Proteome of human Calu-3 and Caco-2 cells, mock-treated or infected with SARS-CoV-2 for 24 h (rows 1–213 of 2989)

Calu-3, a lung adenocarcinoma line with airway gland-like features, and Caco-2, a colorectal adenocarcinoma line, were infected with a clinical SARS-CoV-2 isolate or mock-infected and collected 24 hours later for whole-cell proteomics. Both lines express the receptor ACE2 and support viral replication. Caco-2 cells can produce high titres without a prominent cytopathic effect.

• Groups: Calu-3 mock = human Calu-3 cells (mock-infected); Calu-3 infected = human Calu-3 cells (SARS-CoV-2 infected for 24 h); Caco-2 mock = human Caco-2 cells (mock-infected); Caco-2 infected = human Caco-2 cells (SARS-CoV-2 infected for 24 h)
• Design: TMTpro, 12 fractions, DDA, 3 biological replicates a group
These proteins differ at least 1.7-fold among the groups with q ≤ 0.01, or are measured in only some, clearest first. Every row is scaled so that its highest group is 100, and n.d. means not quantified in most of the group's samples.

| Gene | Matched species | Calu-3 mock | Calu-3 infected | Caco-2 mock | Caco-2 infected |
| --- | --- | --- | --- | --- | --- |
| KRT19 | Homo sapiens | 100 | 75 | 6 | 6 |
| VIM | Homo sapiens | 100 | 57 | 6 | 6 |
| PGAP3 | Homo sapiens | 100 | 64 | 4 | 3 |
| TBXAS1 | Homo sapiens | 100 | 82 | 9 | 8 |
| UCHL1 | Homo sapiens | 9 | 11 | 100 | 93 |
| SERPINA3 | Homo sapiens | 100 | 41 | 6 | 7 |
| SPP1 | Homo sapiens | 100 | 16 | 10 | 11 |
| HLA-B | Homo sapiens | 100 | 46 | 9 | 18 |
| SERPINB9 | Homo sapiens | 36 | 100 | 11 | 8 |
| ALDH1A3 | Homo sapiens | 32 | 100 | 10 | 9 |
| NCEH1 | Homo sapiens | 100 | 81 | 11 | 12 |
| CRIP1 | Homo sapiens | 11 | 18 | 100 | 65 |
| OCIAD2 | Homo sapiens | 100 | 54 | 10 | 10 |
| SLC2A3 | Homo sapiens | 13 | 14 | 100 | 99 |
| AKR1B10 | Homo sapiens | 39 | 100 | 10 | 11 |
| PLAU | Homo sapiens | 100 | 20 | 10 | 11 |
| CTSS | Homo sapiens | 100 | 66 | 11 | 10 |
| PTMS | Homo sapiens | 12 | 24 | 100 | 91 |
| AQP5 | Homo sapiens | 100 | 84 | 11 | 12 |
| CXCL5 | Homo sapiens | 100 | 30 | 13 | 13 |
| JUNB | Homo sapiens | 100 | 51 | 11 | 11 |
| LAMC2 | Homo sapiens | 100 | 47 | 12 | 12 |
| PTS | Homo sapiens | 15 | 17 | 100 | 92 |
| SLCO3A1 | Homo sapiens | 100 | 77 | 14 | 6 |
| MSN | Homo sapiens | 39 | 100 | 11 | 11 |
| B3GALT5 | Homo sapiens | 100 | 58 | 13 | 14 |
| LAMA3 | Homo sapiens | 100 | 57 | 12 | 12 |
| SERPINB2 | Homo sapiens | 38 | 100 | 15 | 12 |
| MIEN1 | Homo sapiens | 60 | 100 | 14 | 13 |
| ERBB2 | Homo sapiens | 100 | 77 | 14 | 13 |
| IGF2BP1 | Homo sapiens | 16 | 16 | 100 | 96 |
| UGT1A10 | Homo sapiens | 100 | 73 | 15 | 15 |
| GSTA2 | Homo sapiens | 12 | 15 | 100 | 96 |
| EEF1A2 | Homo sapiens | 39 | 100 | 13 | 13 |
| PLEC | Homo sapiens | 100 | 69 | 13 | 13 |
| ANXA4 | Homo sapiens | 48 | 100 | 11 | 11 |
| APOE | Homo sapiens | 16 | 17 | 95 | 100 |
| SERPINB5 | Homo sapiens | 38 | 100 | 13 | 14 |
| CLMN | Homo sapiens | 100 | 76 | 16 | 16 |
| SPOCK2 | Homo sapiens | 100 | 32 | 11 | 11 |
| TSPO | Homo sapiens | 100 | 79 | 9 | 11 |
| CKB | Homo sapiens | 17 | 18 | 100 | 99 |
| KYNU | Homo sapiens | 38 | 100 | 15 | 13 |
| TAGLN | Homo sapiens | 16 | 17 | 100 | 97 |
| CD44 | Homo sapiens | 100 | 73 | 14 | 15 |
| PLAUR | Homo sapiens | 100 | 51 | 9 | 8 |
| LGALS1 | Homo sapiens | 60 | 100 | 13 | 13 |
| AHNAK2 | Homo sapiens | 100 | 62 | 16 | 15 |
| EMC10 | Homo sapiens | 100 | 64 | 17 | 15 |
| CALD1 | Homo sapiens | 18 | 19 | 100 | 99 |
| ANXA10 | Homo sapiens | 40 | 100 | 17 | 14 |
| PODXL | Homo sapiens | 19 | 17 | 98 | 100 |
| HPGD | Homo sapiens | 16 | 21 | 100 | 53 |
| PLXDC2 | Homo sapiens | 16 | 15 | 100 | 53 |
| TNFRSF12A | Homo sapiens | 100 | 20 | 10 | 10 |
| CAPG | Homo sapiens | 48 | 100 | 16 | 16 |
| ORMDL3 | Homo sapiens | 100 | 44 | 11 | 14 |
| RAB27B | Homo sapiens | 100 | 84 | 18 | 17 |
| PIK3AP1 | Homo sapiens | 55 | 100 | 13 | 17 |
| NMES1 | Homo sapiens | 100 | 79 | 13 | 16 |
| ECH1 | Homo sapiens | 100 | 76 | 13 | 13 |
| ALPP | Homo sapiens | 18 | 19 | 100 | 73 |
| H1-1 | Homo sapiens | 100 | 81 | 13 | 14 |
| ALCAM | Homo sapiens | 100 | 68 | 19 | 18 |
| CRABP2 | Homo sapiens | 17 | 23 | 100 | 79 |
| SQOR | Homo sapiens | 100 | 81 | 16 | 17 |
| NME3 | Homo sapiens | 100 | 84 | 16 | 16 |
| HMGA1 | Homo sapiens | 100 | 76 | 12 | 14 |
| GLUD1 | Homo sapiens | 20 | 18 | 94 | 100 |
| MT1X | Homo sapiens | 17 | 17 | 100 | 82 |
| MUC5AC | Homo sapiens | 100 | 50 | 18 | 19 |
| TOP2A | Homo sapiens | 100 | 70 | 18 | 18 |
| LDAF1 | Homo sapiens | 100 | 79 | 20 | 17 |
| SLC16A7 | Homo sapiens | 100 | 82 | 13 | 16 |
| NNMT | Homo sapiens | 50 | 100 | 16 | 16 |
| RBP2 | Homo sapiens | 15 | 17 | 100 | 85 |
| HKDC1 | Homo sapiens | 100 | 77 | 17 | 17 |
| BASP1 | Homo sapiens | 16 | 15 | 100 | 90 |
| NQO1 | Homo sapiens | 56 | 100 | 17 | 18 |
| LCN2 | Homo sapiens | 100 | 60 | 20 | 19 |
| ALDH1A2 | Homo sapiens | 48 | 100 | 17 | 18 |
| CDH17 | Homo sapiens | 19 | 26 | 94 | 100 |
| MBP | Homo sapiens | 100 | 78 | 15 | 17 |
| B3GNT3 | Homo sapiens | 100 | 38 | 16 | 17 |
| ACSM3 | Homo sapiens | 100 | 89 | 21 | 19 |
| CAB39L | Homo sapiens | 19 | 23 | 100 | 87 |
| TOR4A | Homo sapiens | 100 | 67 | 15 | 16 |
| KLK6 | Homo sapiens | 100 | 34 | 17 | 17 |
| MAOB | Homo sapiens | 100 | 78 | 17 | 16 |
| OAS1 | Homo sapiens | 17 | 21 | 46 | 100 |
| FA2H | Homo sapiens | 100 | 45 | 18 | 18 |
| TAPBP | Homo sapiens | 100 | 71 | 19 | 28 |
| PRDX6 | Homo sapiens | 19 | 45 | 100 | 93 |
| FN1 | Homo sapiens | 22 | 20 | 100 | 99 |
| APOL1 | Homo sapiens | 100 | 33 | 15 | 18 |
| STARD10 | Homo sapiens | 20 | 25 | 100 | 100 |
| IMUP | Homo sapiens | 52 | 100 | 14 | 13 |
| RASAL1 | Homo sapiens | 79 | 100 | 16 | 18 |
| TRPV4 | Homo sapiens | 100 | 86 | 19 | 18 |
| HMGA2 | Homo sapiens | 100 | 87 | 17 | 16 |
| PMEPA1 | Homo sapiens | 100 | 38 | 15 | 14 |
| ANXA6 | Homo sapiens | 21 | 27 | 100 | 94 |
| ME1 | Homo sapiens | 21 | 27 | 100 | 92 |
| BIN1 | Homo sapiens | 21 | 31 | 93 | 100 |
| APLP2 | Homo sapiens | 48 | 19 | 100 | 86 |
| TUBB6 | Homo sapiens | 21 | 31 | 100 | 95 |
| HSD17B2 | Homo sapiens | 100 | 82 | 19 | 20 |
| HSPA1B | Homo sapiens | 61 | 100 | 19 | 20 |
| CTBS | Homo sapiens | 100 | 70 | 14 | 16 |
| CD59 | Homo sapiens | 100 | 54 | 16 | 15 |
| ITGB1 | Homo sapiens | 100 | 68 | 21 | 21 |
| RDX | Homo sapiens | 21 | 31 | 100 | 96 |
| BCAT1 | Homo sapiens | 22 | 21 | 100 | 93 |
| CD69 | Homo sapiens | 100 | 86 | 18 | 18 |
| ASAH1 | Homo sapiens | 100 | 78 | 22 | 20 |
| SDF4 | Homo sapiens | 100 | 63 | 20 | 21 |
| ACADVL | Homo sapiens | 100 | 80 | 19 | 20 |
| 3a | Severe acute respiratory syndrome coronavirus 2 | n.d. | 100 | n.d. | 12 |
| SLC43A3 | Homo sapiens | 100 | 76 | 17 | 15 |
| PRAF2 | Homo sapiens | 100 | 81 | 20 | 19 |
| STARD3 | Homo sapiens | 100 | 58 | 22 | 21 |
| LAMB3 | Homo sapiens | 100 | 56 | 18 | 19 |
| PDLIM1 | Homo sapiens | 22 | 29 | 100 | 98 |
| UQCR10 | Homo sapiens | 100 | 75 | 23 | 22 |
| ITGA3 | Homo sapiens | 100 | 75 | 19 | 19 |
| SPIRE1 | Homo sapiens | 100 | 90 | 19 | 18 |
| THEM6 | Homo sapiens | 100 | 86 | 21 | 22 |
| SLC7A11 | Homo sapiens | 100 | 62 | 17 | 18 |
| LMAN1 | Homo sapiens | 100 | 74 | 22 | 23 |
| ENPP4 | Homo sapiens | 100 | 72 | 18 | 20 |
| CCDC9B | Homo sapiens | 74 | 100 | 17 | 19 |
| PYCARD | Homo sapiens | 42 | 100 | 19 | 18 |
| TMX3 | Homo sapiens | 100 | 80 | 22 | 22 |
| IFIT1 | Homo sapiens | 21 | 28 | 21 | 100 |
| ISG15 | Homo sapiens | 20 | 25 | 63 | 100 |
| EPSTI1 | Homo sapiens | 22 | 22 | 51 | 100 |
| TACSTD2 | Homo sapiens | 100 | 66 | 23 | 23 |
| PHACTR2 | Homo sapiens | 19 | 27 | 90 | 100 |
| TSPAN3 | Homo sapiens | 100 | 42 | 17 | 17 |
| STAT1 | Homo sapiens | 22 | 33 | 67 | 100 |
| MVP | Homo sapiens | 49 | 100 | 20 | 20 |
| TUBB2B | Homo sapiens | 24 | 22 | 100 | 95 |
| TIMP2 | Homo sapiens | 100 | 22 | 23 | 18 |
| SOD3 | Homo sapiens | 100 | 47 | 19 | 18 |
| SERF2 | Homo sapiens | 27 | 22 | 100 | 87 |
| NAALADL2 | Homo sapiens | 100 | 82 | 22 | 22 |
| TUBB4B | Homo sapiens | 20 | 49 | 100 | 83 |
| TNFAIP2 | Homo sapiens | 58 | 100 | 21 | 19 |
| SLC1A3 | Homo sapiens | 24 | 23 | 80 | 100 |
| NT5E | Homo sapiens | 100 | 76 | 21 | 21 |
| VIL1 | Homo sapiens | 25 | 25 | 99 | 100 |
| DKK1 | Homo sapiens | 36 | 22 | 93 | 100 |
| DPYSL3 | Homo sapiens | 24 | 34 | 100 | 99 |
| CKS1B | Homo sapiens | 23 | 29 | 98 | 100 |
| APOL2 | Homo sapiens | 100 | 83 | 21 | 27 |
| HMBS | Homo sapiens | 24 | 36 | 100 | 96 |
| TNFRSF11A | Homo sapiens | 100 | 56 | 22 | 20 |
| FGF2 | Homo sapiens | 85 | 100 | 20 | 20 |
| HMOX2 | Homo sapiens | 100 | 75 | 24 | 25 |
| CAPN6 | Homo sapiens | 25 | 25 | 100 | 85 |
| CPNE4 | Homo sapiens | 100 | 86 | 19 | 20 |
| PLS3 | Homo sapiens | 25 | 32 | 100 | 94 |
| PSPH | Homo sapiens | 25 | 35 | 100 | 97 |
| CLDN1 | Homo sapiens | 100 | 78 | 21 | 23 |
| ARMT1 | Homo sapiens | 25 | 38 | 100 | 97 |
| CAPS | Homo sapiens | 44 | 100 | 21 | 21 |
| TFAP2C | Homo sapiens | 25 | 23 | 100 | 70 |
| CD74 | Homo sapiens | 100 | 44 | 24 | 25 |
| S100P | Homo sapiens | 37 | 100 | 17 | 17 |
| GLUD2 | Homo sapiens | 100 | 85 | 23 | 23 |
| GBP2 | Homo sapiens | 60 | 100 | 22 | 22 |
| FUCA1 | Homo sapiens | 100 | 78 | 25 | 24 |
| KHDRBS3 | Homo sapiens | 100 | 72 | 26 | 24 |
| SOAT1 | Homo sapiens | 100 | 76 | 23 | 24 |
| S100A4 | Homo sapiens | 22 | 30 | 100 | 86 |
| SERPING1 | Homo sapiens | 100 | 38 | 22 | 20 |
| INF2 | Homo sapiens | 100 | 72 | 26 | 25 |
| FABP1 | Homo sapiens | 23 | 24 | 100 | 95 |
| EEPD1 | Homo sapiens | 100 | 92 | 23 | 24 |
| ANXA3 | Homo sapiens | 24 | 62 | 100 | 97 |
| RARRES1 | Homo sapiens | 100 | 52 | 24 | 23 |
| TMEM38A | Homo sapiens | 100 | 84 | 25 | 25 |
| FAM151A | Homo sapiens | 23 | 23 | 97 | 100 |
| UBE2V1 | Homo sapiens | 25 | 42 | 100 | 93 |
| ANKRD22 | Homo sapiens | 100 | 72 | 22 | 23 |
| TNFRSF21 | Homo sapiens | 100 | 50 | 25 | 25 |
| CCN1 | Homo sapiens | 100 | 61 | 19 | 21 |
| S | Severe acute respiratory syndrome coronavirus 2 | n.d. | 100 | n.d. | 16 |
| ERLIN2 | Homo sapiens | 100 | 77 | 25 | 26 |
| ITGA2 | Homo sapiens | 100 | 81 | 25 | 27 |
| TMEM238 | Homo sapiens | 100 | 64 | 21 | 21 |
| TMA7 | Homo sapiens | 21 | 35 | 100 | 89 |
| GRB7 | Homo sapiens | 78 | 100 | 22 | 24 |
| SEL1L3 | Homo sapiens | 100 | 58 | 26 | 25 |
| NQO2 | Homo sapiens | 18 | 21 | 100 | 97 |
| M | Severe acute respiratory syndrome coronavirus 2 | n.d. | 100 | n.d. | 19 |
| SHTN1 | Homo sapiens | 26 | 32 | 95 | 100 |
| SAMD9 | Homo sapiens | 55 | 100 | 22 | 25 |
| RTN4 | Homo sapiens | 100 | 77 | 25 | 27 |
| TAP2 | Homo sapiens | 100 | 81 | 22 | 34 |
| CD47 | Homo sapiens | 100 | 82 | 24 | 24 |
| TMTC2 | Homo sapiens | 100 | 74 | 17 | 17 |
| TUBA1A | Homo sapiens | 20 | 46 | 100 | 88 |
| ARL15 | Homo sapiens | 29 | 26 | 96 | 100 |
| IFIT3 | Homo sapiens | 23 | 37 | 25 | 100 |
| ANXA8L1 | Homo sapiens | 25 | 27 | 100 | 87 |
| KIF15 | Homo sapiens | 100 | 77 | 26 | 24 |
| UGP2 | Homo sapiens | 24 | 44 | 100 | 96 |
| SEC11C | Homo sapiens | 100 | 72 | 26 | 26 |
| GALNT3 | Homo sapiens | 100 | 75 | 26 | 28 |
| LYRM2 | Homo sapiens | 100 | 67 | 21 | 23 |
| EPPK1 | Homo sapiens | 100 | 74 | 27 | 27 |
| AK2 | Homo sapiens | 100 | 77 | 27 | 27 |

The lung line shows its own markers: ERBB2, which is amplified in Calu-3, and the airway water channel AQP5 peak there. Several proteins fall in infected Calu-3 cells compared with mock, including osteopontin (SPP1), urokinase (PLAU), CXCL5 and HLA-B. SERPINB9, ALDH1A3 and AKR1B10 rise in the same comparison, while mock and infected Caco-2 cells stay close for most of these rows. The study describes the three replicates per group as technical replicates of the LC–MS/MS assay.